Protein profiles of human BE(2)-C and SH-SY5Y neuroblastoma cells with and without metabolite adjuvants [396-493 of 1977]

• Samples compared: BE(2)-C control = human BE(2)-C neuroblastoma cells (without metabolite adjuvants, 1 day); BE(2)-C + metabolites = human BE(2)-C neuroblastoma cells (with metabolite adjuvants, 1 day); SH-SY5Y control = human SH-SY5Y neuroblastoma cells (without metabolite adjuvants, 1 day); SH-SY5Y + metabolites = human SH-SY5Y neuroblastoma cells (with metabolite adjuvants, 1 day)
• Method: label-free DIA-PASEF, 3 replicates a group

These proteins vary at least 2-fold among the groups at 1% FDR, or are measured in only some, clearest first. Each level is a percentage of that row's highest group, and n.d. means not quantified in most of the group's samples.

XPC (DNA repair protein complementing XP-C cells): BE(2)-C control = 33, BE(2)-C + metabolites = 32, SH-SY5Y control = 100, SH-SY5Y + metabolites = 83; ALG5 (Dolichyl-phosphate beta-glucosyltransferase): BE(2)-C control = 100, BE(2)-C + metabolites = 100, SH-SY5Y control = 31, SH-SY5Y + metabolites = 36; ZNF521 (Zinc finger protein 521): BE(2)-C control = 18, BE(2)-C + metabolites = 15, SH-SY5Y control = 77, SH-SY5Y + metabolites = 100; PPP1R13B (Apoptosis-stimulating of p53 protein 1): BE(2)-C control = 100, BE(2)-C + metabolites = 95, SH-SY5Y control = 28, SH-SY5Y + metabolites = 31; FUCA2 (Plasma alpha-L-fucosidase): BE(2)-C control = 28, BE(2)-C + metabolites = 31, SH-SY5Y control = 87, SH-SY5Y + metabolites = 100; SLC7A6 (Y+L amino acid transporter 2): BE(2)-C control = 97, BE(2)-C + metabolites = 100, SH-SY5Y control = 21, SH-SY5Y + metabolites = 29; CTAGE1 (cTAGE family member 2): BE(2)-C control = 100, BE(2)-C + metabolites = 100, SH-SY5Y control = 40, SH-SY5Y + metabolites = 27; EFNA5 (Ephrin-A5): BE(2)-C control = 100, BE(2)-C + metabolites = 84, SH-SY5Y control = 22, SH-SY5Y + metabolites = 34; DNAJC10 (DnaJ homolog subfamily C member 10): BE(2)-C control = 39, BE(2)-C + metabolites = 34, SH-SY5Y control = 100, SH-SY5Y + metabolites = 91; CARMIL2 (Capping protein, Arp2/3 and myosin-I linker protein 2): BE(2)-C control = 86, BE(2)-C + metabolites = 100, SH-SY5Y control = 33, SH-SY5Y + metabolites = 30; FKBP5 (Peptidyl-prolyl cis-trans isomerase FKBP5): BE(2)-C control = 97, BE(2)-C + metabolites = 100, SH-SY5Y control = 39, SH-SY5Y + metabolites = 37; NLN (Neurolysin, mitochondrial): BE(2)-C control = 100, BE(2)-C + metabolites = 96, SH-SY5Y control = 44, SH-SY5Y + metabolites = 38; NPM1 (Nucleophosmin): BE(2)-C control = 100, BE(2)-C + metabolites = 93, SH-SY5Y control = 47, SH-SY5Y + metabolites = 33; ATF2 (Cyclic AMP-dependent transcription factor ATF-2): BE(2)-C control = 27, BE(2)-C + metabolites = 21, SH-SY5Y control = 100, SH-SY5Y + metabolites = 75; P4HTM (Transmembrane prolyl 4-hydroxylase): BE(2)-C control = 96, BE(2)-C + metabolites = 100, SH-SY5Y control = n.d., SH-SY5Y + metabolites = 12; CDK5 (Cyclin-dependent kinase 5): BE(2)-C control = 34, BE(2)-C + metabolites = 35, SH-SY5Y control = 100, SH-SY5Y + metabolites = 93; CYB5R3 (NADH-cytochrome b5 reductase 3): BE(2)-C control = 100, BE(2)-C + metabolites = 93, SH-SY5Y control = 37, SH-SY5Y + metabolites = 43; MAIP1 (m-AAA protease-interacting protein 1, mitochondrial): BE(2)-C control = 100, BE(2)-C + metabolites = 84, SH-SY5Y control = 31, SH-SY5Y + metabolites = 33; LYPLA1 (Acyl-protein thioesterase 1): BE(2)-C control = 100, BE(2)-C + metabolites = 100, SH-SY5Y control = 46, SH-SY5Y + metabolites = 34.
SLC10A4 (Sodium/bile acid cotransporter 4): BE(2)-C control = 100, BE(2)-C + metabolites = 100, SH-SY5Y control = 24, SH-SY5Y + metabolites = 15; MAPT (Microtubule-associated protein tau): BE(2)-C control = 100, BE(2)-C + metabolites = 94, SH-SY5Y control = 46, SH-SY5Y + metabolites = 33; MYH9 (Myosin-9): BE(2)-C control = 41, BE(2)-C + metabolites = 37, SH-SY5Y control = 77, SH-SY5Y + metabolites = 100; LETMD1 (LETM1 domain-containing protein 1): BE(2)-C control = 95, BE(2)-C + metabolites = 100, SH-SY5Y control = 28, SH-SY5Y + metabolites = 29; MAPKAPK2 (MAP kinase-activated protein kinase 2): BE(2)-C control = 27, BE(2)-C + metabolites = 29, SH-SY5Y control = 74, SH-SY5Y + metabolites = 100; MTSS1 (Protein MTSS 1): BE(2)-C control = 85, BE(2)-C + metabolites = 100, SH-SY5Y control = 15, SH-SY5Y + metabolites = 29; TRIM28 (Transcription intermediary factor 1-beta): BE(2)-C control = 40, BE(2)-C + metabolites = 37, SH-SY5Y control = 100, SH-SY5Y + metabolites = 93; ACVR1B (Activin receptor type-1B): BE(2)-C control = 71, BE(2)-C + metabolites = 100, SH-SY5Y control = 27, SH-SY5Y + metabolites = 46; TRIM47 (E3 ubiquitin-protein ligase TRIM47): BE(2)-C control = 44, BE(2)-C + metabolites = 16, SH-SY5Y control = 100, SH-SY5Y + metabolites = 61; TSPAN3 (Tetraspanin-3): BE(2)-C control = 85, BE(2)-C + metabolites = 100, SH-SY5Y control = 20, SH-SY5Y + metabolites = 35; PACSIN3 (Protein kinase C and casein kinase substrate in neurons protein 3): BE(2)-C control = 31, BE(2)-C + metabolites = 20, SH-SY5Y control = 83, SH-SY5Y + metabolites = 100; MAD2L2 (Mitotic spindle assembly checkpoint protein MAD2B): BE(2)-C control = 36, BE(2)-C + metabolites = 22, SH-SY5Y control = 92, SH-SY5Y + metabolites = 100; STAT2 (Signal transducer and activator of transcription 2): BE(2)-C control = 23, BE(2)-C + metabolites = 23, SH-SY5Y control = 77, SH-SY5Y + metabolites = 100; SYNPO (Synaptopodin): BE(2)-C control = 34, BE(2)-C + metabolites = 35, SH-SY5Y control = 98, SH-SY5Y + metabolites = 100; GFM1 (Elongation factor G, mitochondrial): BE(2)-C control = 100, BE(2)-C + metabolites = 90, SH-SY5Y control = 39, SH-SY5Y + metabolites = 34; NDUFAF6 (NADH dehydrogenase (ubiquinone) complex I, assembly factor 6): BE(2)-C control = 100, BE(2)-C + metabolites = 95, SH-SY5Y control = 35, SH-SY5Y + metabolites = 31; PHF23 (PHD finger protein 23): BE(2)-C control = 34, BE(2)-C + metabolites = 29, SH-SY5Y control = 100, SH-SY5Y + metabolites = 96; NAMPT (Nicotinamide phosphoribosyltransferase): BE(2)-C control = 38, BE(2)-C + metabolites = 41, SH-SY5Y control = 100, SH-SY5Y + metabolites = 99; CHCHD6 (MICOS complex subunit MIC25): BE(2)-C control = 100, BE(2)-C + metabolites = 96, SH-SY5Y control = 41, SH-SY5Y + metabolites = 34.
ZMAT4 (Zinc finger matrin-type protein 4): BE(2)-C control = 96, BE(2)-C + metabolites = 100, SH-SY5Y control = 21, SH-SY5Y + metabolites = 50; PMPCB (Mitochondrial-processing peptidase subunit beta): BE(2)-C control = 100, BE(2)-C + metabolites = 90, SH-SY5Y control = 47, SH-SY5Y + metabolites = 34; RLIG1 (RNA ligase 1): BE(2)-C control = 91, BE(2)-C + metabolites = 100, SH-SY5Y control = 29, SH-SY5Y + metabolites = 32; ECSIT (Evolutionarily conserved signaling intermediate in Toll pathway, mitochondrial): BE(2)-C control = 100, BE(2)-C + metabolites = 93, SH-SY5Y control = 38, SH-SY5Y + metabolites = 33; IGF2BP1 (Insulin-like growth factor 2 mRNA-binding protein 1): BE(2)-C control = 100, BE(2)-C + metabolites = 100, SH-SY5Y control = 27, SH-SY5Y + metabolites = 30; EBF1 (Transcription factor COE1): BE(2)-C control = 100, BE(2)-C + metabolites = 86, SH-SY5Y control = n.d., SH-SY5Y + metabolites = 17; ATP4A (Potassium-transporting ATPase alpha chain 1): BE(2)-C control = 100, BE(2)-C + metabolites = 90, SH-SY5Y control = 27, SH-SY5Y + metabolites = 40; ACAD9 (Complex I assembly factor ACAD9, mitochondrial): BE(2)-C control = 100, BE(2)-C + metabolites = 93, SH-SY5Y control = 45, SH-SY5Y + metabolites = 35; OBSL1 (Obscurin-like protein 1): BE(2)-C control = 93, BE(2)-C + metabolites = 100, SH-SY5Y control = 29, SH-SY5Y + metabolites = 35; TAX1BP3 (Tax1-binding protein 3): BE(2)-C control = 30, BE(2)-C + metabolites = 32, SH-SY5Y control = 86, SH-SY5Y + metabolites = 100; DNAAF5 (Dynein axonemal assembly factor 5): BE(2)-C control = 94, BE(2)-C + metabolites = 100, SH-SY5Y control = 39, SH-SY5Y + metabolites = 35; GIT1 (ARF GTPase-activating protein GIT1): BE(2)-C control = 37, BE(2)-C + metabolites = 37, SH-SY5Y control = 100, SH-SY5Y + metabolites = 85; PCYOX1L (Prenylcysteine oxidase 1-like): BE(2)-C control = 100, BE(2)-C + metabolites = 98, SH-SY5Y control = 35, SH-SY5Y + metabolites = 32; SLC25A32 (Solute carrier family 25 member 32): BE(2)-C control = 97, BE(2)-C + metabolites = 100, SH-SY5Y control = 30, SH-SY5Y + metabolites = 41; DLAT (Dihydrolipoyllysine-residue acetyltransferase component of pyruvate dehydrogenase complex, mitochondrial): BE(2)-C control = 100, BE(2)-C + metabolites = 99, SH-SY5Y control = 44, SH-SY5Y + metabolites = 36; LUZP1 (Leucine zipper protein 1): BE(2)-C control = 35, BE(2)-C + metabolites = 33, SH-SY5Y control = 72, SH-SY5Y + metabolites = 100; DDX24 (ATP-dependent RNA helicase DDX24): BE(2)-C control = 100, BE(2)-C + metabolites = 92, SH-SY5Y control = 45, SH-SY5Y + metabolites = 37; FN3KRP (Ketosamine-3-kinase): BE(2)-C control = 37, BE(2)-C + metabolites = 35, SH-SY5Y control = 92, SH-SY5Y + metabolites = 100; GFM2 (Ribosome-releasing factor 2, mitochondrial): BE(2)-C control = 100, BE(2)-C + metabolites = 96, SH-SY5Y control = 43, SH-SY5Y + metabolites = 35.
SHCBP1 (SHC SH2 domain-binding protein 1): BE(2)-C control = 94, BE(2)-C + metabolites = 100, SH-SY5Y control = 28, SH-SY5Y + metabolites = 40; SLC19A1 (Reduced folate transporter): BE(2)-C control = 95, BE(2)-C + metabolites = 100, SH-SY5Y control = 21, SH-SY5Y + metabolites = 31; ADCY9 (Adenylate cyclase type 9): BE(2)-C control = 94, BE(2)-C + metabolites = 100, SH-SY5Y control = 22, SH-SY5Y + metabolites = 23; ACO1 (Cytoplasmic aconitate hydratase): BE(2)-C control = 35, BE(2)-C + metabolites = 37, SH-SY5Y control = 100, SH-SY5Y + metabolites = 83; SRSF12 (Serine/arginine-rich splicing factor 12): BE(2)-C control = 38, BE(2)-C + metabolites = 31, SH-SY5Y control = 100, SH-SY5Y + metabolites = 86; TKFC (Triokinase/FMN cyclase): BE(2)-C control = 37, BE(2)-C + metabolites = 34, SH-SY5Y control = 100, SH-SY5Y + metabolites = 81; RPL22L1 (Ribosomal protein eL22-like): BE(2)-C control = 79, BE(2)-C + metabolites = 100, SH-SY5Y control = 23, SH-SY5Y + metabolites = 34; FRAS1 (Extracellular matrix organizing protein FRAS1): BE(2)-C control = 95, BE(2)-C + metabolites = 100, SH-SY5Y control = 28, SH-SY5Y + metabolites = 44; SFXN3 (Sideroflexin-3): BE(2)-C control = 39, BE(2)-C + metabolites = 36, SH-SY5Y control = 100, SH-SY5Y + metabolites = 83; SELENON (Selenoprotein N): BE(2)-C control = 25, BE(2)-C + metabolites = 22, SH-SY5Y control = 100, SH-SY5Y + metabolites = 90; TOMM40 (Mitochondrial import receptor subunit TOM40 homolog): BE(2)-C control = 100, BE(2)-C + metabolites = 90, SH-SY5Y control = 47, SH-SY5Y + metabolites = 38; MYH11 (Myosin-11): BE(2)-C control = 40, BE(2)-C + metabolites = 38, SH-SY5Y control = 67, SH-SY5Y + metabolites = 100; HSPD1 (60 kDa heat shock protein, mitochondrial): BE(2)-C control = 100, BE(2)-C + metabolites = 85, SH-SY5Y control = 49, SH-SY5Y + metabolites = 32; BLVRB (Flavin reductase (NADPH)): BE(2)-C control = 22, BE(2)-C + metabolites = 20, SH-SY5Y control = 61, SH-SY5Y + metabolites = 100; NOP53 (Ribosome biogenesis protein NOP53): BE(2)-C control = 100, BE(2)-C + metabolites = 91, SH-SY5Y control = 36, SH-SY5Y + metabolites = 39; SYNE2 (Nesprin-2): BE(2)-C control = 37, BE(2)-C + metabolites = 35, SH-SY5Y control = 100, SH-SY5Y + metabolites = 87; PMPCA (Mitochondrial-processing peptidase subunit alpha): BE(2)-C control = 100, BE(2)-C + metabolites = 92, SH-SY5Y control = 46, SH-SY5Y + metabolites = 35; BCL7C (B-cell CLL/lymphoma 7 protein family member C): BE(2)-C control = 33, BE(2)-C + metabolites = 29, SH-SY5Y control = 98, SH-SY5Y + metabolites = 100; ADPRS (ADP-ribosylhydrolase ARH3): BE(2)-C control = 37, BE(2)-C + metabolites = 36, SH-SY5Y control = 90, SH-SY5Y + metabolites = 100.
NFIB (Nuclear factor 1 B-type): BE(2)-C control = 40, BE(2)-C + metabolites = 37, SH-SY5Y control = 100, SH-SY5Y + metabolites = 92; MTHFD2 (Bifunctional methylenetetrahydrofolate dehydrogenase/cyclohydrolase, mitochondrial): BE(2)-C control = 100, BE(2)-C + metabolites = 91, SH-SY5Y control = 37, SH-SY5Y + metabolites = 35; ATP9A (Probable phospholipid-transporting ATPase IIA): BE(2)-C control = n.d., BE(2)-C + metabolites = 14, SH-SY5Y control = 99, SH-SY5Y + metabolites = 100; SMCHD1 (Structural maintenance of chromosomes flexible hinge domain-containing protein 1): BE(2)-C control = 41, BE(2)-C + metabolites = 39, SH-SY5Y control = 100, SH-SY5Y + metabolites = 94; H1-10 (Histone H1.10): BE(2)-C control = 37, BE(2)-C + metabolites = 32, SH-SY5Y control = 100, SH-SY5Y + metabolites = 58; GNAI1 (Guanine nucleotide-binding protein G(i) subunit alpha-1): BE(2)-C control = 35, BE(2)-C + metabolites = 33, SH-SY5Y control = 86, SH-SY5Y + metabolites = 100; RASAL2 (Ras GTPase-activating protein nGAP): BE(2)-C control = 16, BE(2)-C + metabolites = 23, SH-SY5Y control = 76, SH-SY5Y + metabolites = 100; PYCR1 (Pyrroline-5-carboxylate reductase 1, mitochondrial): BE(2)-C control = 100, BE(2)-C + metabolites = 92, SH-SY5Y control = 46, SH-SY5Y + metabolites = 38; TRIM25 (E3 ubiquitin/ISG15 ligase TRIM25): BE(2)-C control = 36, BE(2)-C + metabolites = 37, SH-SY5Y control = 100, SH-SY5Y + metabolites = 100; GJC1 (Gap junction gamma-1 protein): BE(2)-C control = 25, BE(2)-C + metabolites = 31, SH-SY5Y control = 29, SH-SY5Y + metabolites = 100; ECE1 (Endothelin-converting enzyme 1): BE(2)-C control = 93, BE(2)-C + metabolites = 100, SH-SY5Y control = 33, SH-SY5Y + metabolites = 48; LYPLA2 (Acyl-protein thioesterase 2): BE(2)-C control = 30, BE(2)-C + metabolites = 34, SH-SY5Y control = 100, SH-SY5Y + metabolites = 74; RRP1B (Ribosomal RNA processing protein 1 homolog B): BE(2)-C control = 100, BE(2)-C + metabolites = 92, SH-SY5Y control = 49, SH-SY5Y + metabolites = 35; MTHFD1L (Monofunctional C1-tetrahydrofolate synthase, mitochondrial): BE(2)-C control = 100, BE(2)-C + metabolites = 90, SH-SY5Y control = 42, SH-SY5Y + metabolites = 37; PTAR1 (Protein prenyltransferase alpha subunit repeat-containing protein 1): BE(2)-C control = 94, BE(2)-C + metabolites = 100, SH-SY5Y control = 37, SH-SY5Y + metabolites = 35; DGKA (Diacylglycerol kinase alpha): BE(2)-C control = 35, BE(2)-C + metabolites = 31, SH-SY5Y control = 91, SH-SY5Y + metabolites = 100; PTBP2 (Polypyrimidine tract-binding protein 2): BE(2)-C control = 28, BE(2)-C + metabolites = 33, SH-SY5Y control = 100, SH-SY5Y + metabolites = 71; LYSMD2 (LysM and putative peptidoglycan-binding domain-containing protein 2): BE(2)-C control = 97, BE(2)-C + metabolites = 100, SH-SY5Y control = 33, SH-SY5Y + metabolites = 33; RIC8A (Chaperone Ric-8A): BE(2)-C control = 38, BE(2)-C + metabolites = 36, SH-SY5Y control = 94, SH-SY5Y + metabolites = 100.
HID1 (Protein HID1): BE(2)-C control = 23, BE(2)-C + metabolites = 26, SH-SY5Y control = 100, SH-SY5Y + metabolites = 86; PELO (Protein pelota homolog): BE(2)-C control = 98, BE(2)-C + metabolites = 100, SH-SY5Y control = 36, SH-SY5Y + metabolites = 42; IFT25 (Intraflagellar transport protein 25 homolog): BE(2)-C control = 26, BE(2)-C + metabolites = 31, SH-SY5Y control = 65, SH-SY5Y + metabolites = 100.